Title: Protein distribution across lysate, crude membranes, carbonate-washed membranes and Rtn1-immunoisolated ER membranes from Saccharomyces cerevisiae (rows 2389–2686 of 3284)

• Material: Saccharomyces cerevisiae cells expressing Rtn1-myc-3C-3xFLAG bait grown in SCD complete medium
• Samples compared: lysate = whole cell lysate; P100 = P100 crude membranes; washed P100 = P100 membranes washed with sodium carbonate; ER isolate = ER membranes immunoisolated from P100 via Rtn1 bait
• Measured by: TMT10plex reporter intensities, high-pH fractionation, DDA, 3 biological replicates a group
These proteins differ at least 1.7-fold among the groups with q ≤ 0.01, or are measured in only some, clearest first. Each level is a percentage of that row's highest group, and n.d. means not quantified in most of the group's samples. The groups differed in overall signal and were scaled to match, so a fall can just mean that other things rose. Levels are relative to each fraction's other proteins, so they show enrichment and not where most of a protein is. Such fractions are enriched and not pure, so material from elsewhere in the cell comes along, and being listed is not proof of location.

Symbol	Description	lysate	P100	washed P100	ER isolate
PRP42	U1 small nuclear ribonucleoprotein component PRP42	58	100	35	23
PRP40	Pre-mRNA-processing protein PRP40	91	100	26	43
KGD1	2-oxoglutarate dehydrogenase, mitochondrial	63	100	21	26
AIM29	Altered inheritance rate of mitochondria protein 29	100	51	87	28
IRA1	Inhibitory regulator protein IRA1	38	65	100	77
PBP4	Protein PBP4	44	100	61	25
DOT6	Transcriptional regulatory protein DOT6	91	100	49	35
LDB19	Protein LDB19	70	100	25	28
YLR345W	Putative 6-phosphofructo-2-kinase/fructose-2,6-bisphosphatase YLR345W	100	31	42	34
ZRC1	Vacuolar zinc transporter ZRC1	31	50	100	60
POL2	DNA polymerase epsilon catalytic subunit A	71	72	100	42
APM2	Adaptin medium chain homolog APM2	35	35	55	100
SAP155	SIT4-associating protein SAP155	100	38	61	48
KKQ8	Probable serine/threonine-protein kinase KKQ8	36	54	95	100
SAM35	Sorting assembly machinery 35 kDa subunit	35	52	72	100
SNU66	66 kDa U4/U6.U5 small nuclear ribonucleoprotein component	79	100	27	49
NUP1	Nucleoporin NUP1	100	70	39	68
NUC1	Mitochondrial nuclease	32	41	100	90
TIF1	ATP-dependent RNA helicase eIF4A	100	35	50	35
SRB8	Mediator of RNA polymerase II transcription subunit 12	37	65	100	36
CKI1	Choline kinase	100	40	61	64
BRR2	Pre-mRNA-splicing helicase BRR2	78	64	100	42
MRH4	ATP-dependent RNA helicase MRH4, mitochondrial	30	64	100	27
WHI4	Protein WHI4	79	100	63	35
ARH1	Probable NADPH:adrenodoxin oxidoreductase, mitochondrial	93	100	57	32
LRP1	Exosome complex protein LRP1	91	100	38	63
RLF2	Chromatin assembly factor 1 subunit A	100	68	40	77
PUP1	Proteasome subunit beta type-2	100	48	48	41
QDR2	Quinidine resistance protein 2	21	38	84	100
CYR1	Adenylate cyclase	44	61	76	100
MRPL11	Large ribosomal subunit protein uL10m	45	80	100	27
EFM1	Protein-lysine N-methyltransferase EFM1	93	100	46	36
RRN5	RNA polymerase I-specific transcription initiation factor RRN5	42	66	100	27
ARP8	Actin-like protein ARP8	100	44	35	33
SHE9	Sensitive to high expression protein 9, mitochondrial	42	54	100	93
HTB2	Histone H2B.2	71	97	100	23
TPK3	cAMP-dependent protein kinase type 3	59	73	100	33
EFM4	Protein-lysine N-methyltransferase EFM4	100	25	32	23
RSM23	Small ribosomal subunit protein mS29	68	100	70	33
MRX9	MIOREX complex component 9	39	48	100	77
GRH1	GRASP65 homolog protein 1	50	100	33	31
COQ5	2-methoxy-6-polyprenyl-1,4-benzoquinol methylase, mitochondrial	72	100	59	36
MUD2	Splicing factor MUD2	100	99	51	40
MUK1	Protein MUK1	41	67	65	100
POF1	Nicotinamide mononucleotide adenylyltransferase	100	53	29	49
FRA1	Putative Xaa-Pro aminopeptidase FRA1	44	100	34	49
LSM12	Protein LSM12	53	100	78	38
UTP25	U3 small nucleolar RNA-associated protein 25	94	100	32	32
TRS120	Trafficking protein particle complex II-specific subunit 120	40	81	100	57
HSP30	30 kDa heat shock protein	18	45	82	100
CPS1	Carboxypeptidase S	41	74	76	100
DEP1	Transcriptional regulatory protein DEP1	100	53	45	33
SUA5	Threonylcarbamoyl-AMP synthase	100	34	37	29
MDN1	Midasin	46	52	100	85
AVO1	Target of rapamycin complex 2 subunit AVO1	45	84	40	100
APL1	AP-2 complex subunit beta	42	76	59	100
CDC55	Protein phosphatase PP2A regulatory subunit B	67	100	54	42
TFB1	General transcription and DNA repair factor IIH subunit TFB1	83	100	29	60
IMH1	Golgin IMH1	59	100	42	62
YNL108C	Uncharacterized protein YNL108C	100	32	56	45
YIL067C	Uncharacterized protein YIL067C	33	56	100	96
ARP9	Actin-like protein ARP9	100	75	46	43
PAM16	Mitochondrial import inner membrane translocase subunit TIM16	39	51	100	96
DBP10	ATP-dependent RNA helicase DBP10	42	79	46	100
ADA2	SAGA complex subunit ADA2	84	100	79	32
RRP7	Ribosomal RNA-processing protein 7	54	100	37	70
KEL1	Kelch repeat-containing protein 1	55	100	40	88
PAM18	Mitochondrial import inner membrane translocase subunit TIM14	31	42	100	70
PRS5	Ribose-phosphate pyrophosphokinase 5	100	42	50	39
LRE1	Laminarase-resistance protein LRE1	77	100	28	73
STB1	Protein STB1	84	100	21	20
MUM2	Protein MUM2	100	86	62	22
HNT2	Bis(5'-adenosyl)-triphosphatase	100	37	61	39
NSP1	Nucleoporin NSP1	100	91	33	42
COX13	Cytochrome c oxidase subunit 13, mitochondrial	32	46	100	72
RBG1	Ribosome-interacting GTPase 1	40	100	32	25
MST1	Threonine--tRNA ligase, mitochondrial	79	100	44	30
LSB5	LAS seventeen-binding protein 5	100	35	45	55
HSL1	Probable serine/threonine-protein kinase HSL1	44	75	100	86
PNT1	Pentamidine resistance factor, mitochondrial	36	52	99	100
TIF5	Eukaryotic translation initiation factor 5	100	99	70	35
SRP14	Signal recognition particle subunit SRP14	100	86	39	59
SWC5	SWR1-complex protein 5	100	44	26	49
SEC16	COPII coat assembly protein SEC16	44	100	76	70
MAP2	Methionine aminopeptidase 2	59	100	97	37
KEL3	Kelch repeat-containing protein 3	57	87	37	100
PEP5	E3 ubiquitin-protein ligase PEP5	46	100	87	76
VPS38	Vacuolar protein sorting-associated protein 38	38	99	100	87
MRP20	Large ribosomal subunit protein uL23m	43	76	100	36
VID27	Vacuolar import and degradation protein 27	38	41	39	100
XKS1	Xylulose kinase	100	28	38	32
SAC7	GTPase-activating protein SAC7	39	62	41	100
UTP30	Ribosome biogenesis protein UTP30	43	100	66	87
ENP2	Ribosome biogenesis protein ENP2	61	94	45	100
MRS6	Rab proteins geranylgeranyltransferase component A	100	44	72	77
RAD3	General transcription and DNA repair factor IIH helicase subunit XPD/RAD3	88	100	70	42
YDR444W	Putative lipase YDR444W	59	100	34	76
IOC3	ISWI one complex protein 3	100	79	44	42
SRB4	Mediator of RNA polymerase II transcription subunit 17	100	91	44	62
CYC3	Holocytochrome-c synthase	36	57	100	92
TRP5	Tryptophan synthase	100	35	55	40
BUD2	Inhibitory regulator protein BUD2/CLA2	64	100	63	35
RRG1	Required for respiratory growth protein 1, mitochondrial	34	45	100	49
CNB1	Calcineurin subunit B	100	32	31	41
SAS4	Something about silencing protein 4	56	100	42	23
SPP381	Pre-mRNA-splicing factor SPP381	42	38	30	100
RPS3	Small ribosomal subunit protein uS3	42	70	69	100
CRM2	Homeostatic regulator of DAG	42	78	100	50
PDX1	Pyruvate dehydrogenase complex protein X component, mitochondrial	37	100	22	28
SRB5	Mediator of RNA polymerase II transcription subunit 18	100	83	24	32
YSC84	Protein YSC84	77	100	37	91
CCR4	CCR4-Not complex 3'-5'-exoribonuclease subunit Ccr4	46	100	69	59
PMA2	Plasma membrane ATPase 2	28	42	100	85
RCF1	Respiratory supercomplex factor 1, mitochondrial	38	41	100	99
DBF2	Cell cycle protein kinase DBF2	38	56	100	94
HIS6	1-(5-phosphoribosyl)-5-[(5-phosphoribosylamino)methylideneamino] imidazole-4-carboxamide isomerase	100	27	27	12
RSC30	Chromatin structure-remodeling complex protein RSC30	56	59	100	41
MXR1	Peptide methionine sulfoxide reductase	100	29	37	83
ARP7	Actin-related protein 7	100	76	51	45
NSA2	Ribosome biogenesis protein NSA2	43	80	100	92
INA22	Inner membrane assembly complex subunit 22	36	45	100	89
AIM20	Altered inheritance of mitochondria protein 20	64	33	100	78
MAK5	ATP-dependent RNA helicase MAK5	38	71	58	100
BEM1	Bud emergence protein 1	43	73	57	100
RPN3	26S proteasome regulatory subunit RPN3	100	59	46	44
NUP60	Nucleoporin NUP60	100	85	42	96
SHS1	Seventh homolog of septin 1	59	100	34	38
CTF18	Chromosome transmission fidelity protein 18	44	70	100	61
YIL161W	Uncharacterized protein YIL161W	82	100	59	35
MHF2	Inner kinetochore subunit MHF2	100	35	28	26
UTP11	U3 small nucleolar RNA-associated protein 11	46	93	76	100
IMG1	Large ribosomal subunit protein bL19m	52	100	34	16
TCO89	Target of rapamycin complex 1 subunit TCO89	75	100	40	81
ATP3	ATP synthase subunit gamma, mitochondrial	87	85	33	100
CMP2	Serine/threonine-protein phosphatase 2B catalytic subunit A2	100	46	54	43
PRB1	Cerevisin	100	63	34	54
SYO1	Synchronized import protein 1	100	55	57	35
ARP4	Actin-related protein 4	100	69	42	54
APJ1	J domain-containing protein APJ1	40	66	100	68
MRP1	Small ribosomal subunit protein mS43	72	100	43	36
ISW2	ISWI chromatin-remodeling complex ATPase ISW2	100	68	73	43
ALY2	Arrestin-related trafficking adapter 3	67	100	42	53
STE4	Guanine nucleotide-binding protein subunit beta	39	62	88	100
PRP11	Pre-mRNA-splicing factor PRP11	73	100	52	37
MAD1	Spindle assembly checkpoint component MAD1	100	40	63	43
BCY1	cAMP-dependent protein kinase regulatory subunit	85	100	50	24
CKS1	Cyclin-dependent kinases regulatory subunit	100	46	39	38
MRPL25	Large ribosomal subunit protein mL59	41	79	100	41
KIP1	Kinesin-like protein KIP1	38	63	86	100
SIR3	Regulatory protein SIR3	47	76	59	100
MTR2	mRNA transport regulator MTR2	78	100	39	22
COX14	Cytochrome c oxidase assembly protein COX14	32	32	100	76
BRE5	UBP3-associated protein BRE5	42	100	44	41
CFT2	Cleavage factor two protein 2	67	100	59	45
UBP2	Ubiquitin carboxyl-terminal hydrolase 2	100	48	44	54
YKL069W	Free methionine-R-sulfoxide reductase	100	34	45	39
YNL050C	Uncharacterized protein YNL050C	38	59	100	66
SEC13	Protein transport protein SEC13	44	100	23	30
NAR1	Cytosolic Fe-S cluster assembly factor NAR1	45	39	31	100
URA4	Dihydroorotase	100	33	50	36
YMR178W	Uncharacterized protein YMR178W	100	41	72	54
COX2	Cytochrome c oxidase subunit 2	37	50	100	73
BUL1	Ubiquitin ligase-binding protein BUL1	55	100	43	55
RFC1	Replication factor C subunit 1	48	79	100	66
CTR86	Ataxin-10 homolog	100	39	48	57
PET10	Protein PET10	44	38	83	100
GDS1	Protein GDS1	89	100	45	45
GLO1	Glyoxalase I	100	44	67	65
HCH1	Hsp90 co-chaperone HCH1	92	55	100	30
ATP17	ATP synthase subunit f, mitochondrial	34	43	100	61
CNA1	Serine/threonine-protein phosphatase 2B catalytic subunit A1	100	46	54	44
LEU3	Regulatory protein LEU3	44	46	58	100
UTP6	U3 small nucleolar RNA-associated protein 6	54	100	40	91
BCS1	Mitochondrial chaperone BCS1	39	56	92	100
YRB2	Ran-specific GTPase-activating protein 2	100	89	42	38
TOS1	Probable circularly permuted 1,3-beta-glucanase TOS1	75	37	53	100
CEG1	mRNA-capping enzyme subunit alpha	100	42	39	36
NOP9	Nucleolar protein 9	65	100	37	86
CKA1	Casein kinase II subunit alpha	96	100	80	46
ULS1	ATP-dependent helicase ULS1	44	74	100	41
YNK1	Nucleoside diphosphate kinase	100	17	14	22
GTS1	Protein GTS1	36	60	35	100
ATP4	ATP synthase subunit 4, mitochondrial	30	32	100	46
CBP2	Cytochrome B pre-mRNA-processing protein 2	100	96	59	36
FYV8	Protein FYV8	100	85	38	63
KAP104	Importin subunit beta-2	100	32	71	49
GSY2	Glycogen [starch] synthase isoform 2	100	47	43	23
PHR1	Deoxyribodipyrimidine photo-lyase, mitochondrial	72	100	79	31
RGR1	Mediator of RNA polymerase II transcription subunit 14	44	73	100	85
CRN1	Coronin-like protein	100	75	19	50
YBR238C	RNA-binding protein RMD9-like, mitochondrial	49	59	100	44
MET31	Transcriptional regulator MET31	80	70	36	100
SNU71	U1 small nuclear ribonucleoprotein component SNU71	100	100	41	50
NGR1	Negative growth regulatory protein NGR1	100	79	36	51
MGR3	Mitochondrial inner membrane i-AAA protease supercomplex subunit MGR3	42	44	100	80
IVY1	Protein IVY1	80	100	36	80
BCH2	Protein BCH2	41	64	100	41
YGR111W	Uncharacterized protein YGR111W	100	39	65	48
SXM1	Importin beta SMX1	100	35	60	65
POP1	Ribonucleases P/MRP protein subunit POP1	44	49	100	44
MET1	Uroporphyrinogen-III C-methyltransferase	100	41	36	27
ACF2	Glucan endo-1,3-beta-D-glucosidase 2	100	36	50	58
SRN2	Protein SRN2	100	84	59	40
MAK3	N-alpha-acetyltransferase 30	90	100	78	41
DIG2	Down-regulator of invasive growth 2	92	100	25	66
MCM2	DNA replication licensing factor MCM2	100	48	56	51
MAG2	E3 ubiquitin-protein ligase MAG2	62	91	100	36
PGM1	Phosphoglucomutase 1	100	32	54	48
GIC2	GTPase-interacting component 2	43	67	77	100
YGR237C	Uncharacterized protein YGR237C	48	79	64	100
TIM11	ATP synthase subunit e, mitochondrial	36	30	100	51
ITC1	Imitation switch two complex protein 1	100	55	56	47
CAT5	5-demethoxyubiquinone hydroxylase, mitochondrial	39	66	100	79
SMD3	Small nuclear ribonucleoprotein Sm D3	99	100	47	28
DID4	DOA4-independent degradation protein 4	64	100	24	32
BCK2	Protein BCK2	68	83	39	100
PNG1	Peptide-N(4)-(N-acetyl-beta-glucosaminyl)asparagine amidase	100	71	47	43
MRX10	MIOREX complex component 10	39	49	100	78
TIF35	Eukaryotic translation initiation factor 3 subunit G	89	100	38	57
AGE2	ADP-ribosylation factor GTPase-activating protein effector protein 2	67	100	90	30
YPL150W	Putative serine/threonine-protein kinase YPL150W	39	65	82	100
MRE11	Double-strand break repair protein MRE11	96	100	56	25
TRZ1	Ribonuclease Z	100	36	44	52
YCR090C	UPF0587 protein YCR090C	72	100	16	26
CDC27	Anaphase-promoting complex subunit CDC27	62	100	94	40
MYO4	Myosin-4	45	57	100	81
SEC26	Coatomer subunit beta	69	40	48	100
SOK2	Protein SOK2	100	74	45	34
CWC2	Pre-mRNA-splicing factor CWC2	94	100	65	34
TIF34	Eukaryotic translation initiation factor 3 subunit I	81	100	42	53
HDA2	HDA1 complex subunit 2	100	97	62	38
CDC31	Cell division control protein 31	100	82	39	88
HSK3	DASH complex subunit HSK3	100	69	55	35
BCH1	Protein BCH1	100	41	68	40
RPP1	Ribonuclease P/MRP protein subunit RPP1	75	91	100	30
CWC27	Peptidyl-prolyl isomerase CWC27	59	46	65	100
YME2	Mitochondrial escape protein 2	44	57	100	82
RPN7	26S proteasome regulatory subunit RPN7	100	59	41	58
UBP3	Ubiquitin carboxyl-terminal hydrolase 3	44	100	42	42
FPR1	FK506-binding protein 1	93	60	100	41
NOP14	Nucleolar complex protein 14	49	100	52	99
SPC29	Spindle pole component 29	43	54	39	100
YGR250C	Uncharacterized RNA-binding protein YGR250C	100	58	24	18
RTT106	Histone chaperone RTT106	100	48	47	42
VPS27	Vacuolar protein sorting-associated protein 27	100	64	40	59
PHA2	Probable prephenate dehydratase	100	33	28	27
ATP7	ATP synthase subunit d, mitochondrial	32	34	100	44
RAD5	DNA repair protein RAD5	49	64	93	100
RAD27	Flap endonuclease 1	100	89	54	44
YPK1	Serine/threonine-protein kinase YPK1	44	68	100	59
PTK1	Serine/threonine-protein kinase PTK1/STK1	42	56	100	78
RPS30A	Small ribosomal subunit protein eS30A	27	100	30	43
CAB3	Coenzyme A biosynthesis protein 3	66	63	42	100
RTF1	RNA polymerase-associated protein RTF1	100	73	36	61
RSC8	Chromatin structure-remodeling complex protein RSC8	100	67	49	50
WWM1	WW domain-containing protein WWM1	100	41	34	38
PSY2	Serine/threonine-protein phosphatase 4 regulatory subunit 3	100	44	83	70
SEC10	Exocyst complex component SEC10	45	86	84	100
MRX1	MIOREX complex component 1	44	58	100	33
NIP1	Eukaryotic translation initiation factor 3 subunit C	47	66	100	55
DCP1	mRNA-decapping enzyme subunit 1	100	76	61	41
NTH2	Probable trehalase	40	49	100	66
FOL1	Folic acid synthesis protein FOL1	100	88	62	38
NUP49	Nucleoporin NUP49/NSP49	100	72	30	45
PBS2	MAP kinase kinase PBS2	55	100	80	46
CRM1	Exportin-1	100	39	71	58
LAG2	Cullin-associated NEDD8-dissociated protein 1 homolog	100	34	43	58
GLE2	mRNA export factor GLE2	60	100	79	42
TGL3	Triacylglycerol lipase 3	40	51	95	100
TFC7	Transcription factor tau 55 kDa subunit	100	68	65	44
HOS4	Protein HOS4	45	63	47	100
INM2	Inositol monophosphatase 2	100	41	54	58
LAT1	Dihydrolipoyllysine-residue acetyltransferase component of pyruvate dehydrogenase complex, mitochondrial	39	100	43	28
LIP5	Lipoyl synthase, mitochondrial	96	100	60	38
MGS1	DNA-dependent ATPase MGS1	46	76	84	100
RPT2	26S proteasome regulatory subunit 4 homolog	100	53	69	51
RTC5	Restriction of telomere capping protein 5	53	100	73	50
NRD1	Protein NRD1	100	73	55	43
RPA190	DNA-directed RNA polymerase I subunit RPA190	92	100	44	79
TSL1	Trehalose synthase complex regulatory subunit TSL1	93	100	45	42
RPL11A	Large ribosomal subunit protein uL5A	48	100	37	29
EXO84	Exocyst complex component EXO84	53	86	50	100
COP1	Coatomer subunit alpha	66	44	59	100
MRPL16	Large ribosomal subunit protein uL16m	46	100	52	41
NTO1	NuA3 HAT complex component NTO1	52	80	100	40
NPL4	Nuclear protein localization protein 4	83	57	50	100
SWI6	Regulatory protein SWI6	100	66	61	45
RPO21	DNA-directed RNA polymerase II subunit RPB1	100	48	74	63
SEN34	tRNA-splicing endonuclease subunit SEN34	43	48	52	100
RTT107	Regulator of Ty1 transposition protein 107	70	100	81	41
CWC24	Pre-mRNA-splicing factor CWC24	48	55	36	100
HOT13	Helper of Tim protein 13	31	58	100	43
MDM35	Mitochondrial distribution and morphology protein 35	100	33	37	28
AVL9	Late secretory pathway protein AVL9	100	47	45	48
PAC10	Prefoldin subunit 3	100	31	28	50
LYS12	Homoisocitrate dehydrogenase, mitochondrial	59	47	100	72
PRP2	Pre-mRNA-splicing factor ATP-dependent RNA helicase-like protein PRP2	75	92	100	45
PBP1	PAB1-binding protein 1	50	100	76	40